Serum plasmalogens and lysophosphatidylcholines in adults with sepsis-induced direct or indirect ARDS and in healthy controls

Serum was taken from adult intensive-care patients whose sepsis led to acute respiratory distress syndrome, within 48 hours of admission, and from healthy people attending a health screening centre. Direct (pulmonary) ARDS here arose from pneumonia-induced sepsis, and indirect (extrapulmonary) ARDS from sepsis with a source outside the lung. A targeted LC-MS/MS panel measured ether-linked (plasmalogen) phosphatidylethanolamines and phosphatidylcholines together with lysophosphatidylcholines. Plasmalogens are antioxidant membrane lipids, and lysophosphatidylcholines are abundant plasma lipids carried largely on albumin and lipoproteins.

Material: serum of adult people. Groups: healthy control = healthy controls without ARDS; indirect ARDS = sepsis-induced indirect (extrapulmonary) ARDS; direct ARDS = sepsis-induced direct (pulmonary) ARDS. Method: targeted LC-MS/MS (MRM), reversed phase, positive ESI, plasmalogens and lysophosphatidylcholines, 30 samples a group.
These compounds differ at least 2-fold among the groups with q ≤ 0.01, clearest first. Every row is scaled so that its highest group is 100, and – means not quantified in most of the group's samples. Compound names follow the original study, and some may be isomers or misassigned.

LPE P-18:0: healthy control = 100, indirect ARDS = 20, direct ARDS = 20; PE P-18:0/20:4: healthy control = 100, indirect ARDS = 26, direct ARDS = 21; LPC P-18:0: healthy control = 100, indirect ARDS = 18, direct ARDS = 31; LPC 18:0: healthy control = 100, indirect ARDS = 25, direct ARDS = 45; PE P-18:0/22:6: healthy control = 100, indirect ARDS = 35, direct ARDS = 27; LPC 16:0: healthy control = 100, indirect ARDS = 26, direct ARDS = 51; LPC 18:2: healthy control = 100, indirect ARDS = 20, direct ARDS = 37; PC P-18:0/22:6: healthy control = 100, indirect ARDS = 36, direct ARDS = 36.
LPC 18:1: healthy control = 100, indirect ARDS = 30, direct ARDS = 52; PE P-18:0/18:1: healthy control = 100, indirect ARDS = 40, direct ARDS = 35.

Every lipid listed is highest in the healthy controls, with both ARDS groups at roughly a fifth to a half of control levels. The lysophosphatidylcholines fall further in indirect than in direct ARDS, for example LPC 16:0 at 26% against 51%. The controls were healthy outpatients, not septic patients without ARDS, so these differences reflect sepsis and critical illness as a whole as well as lung injury.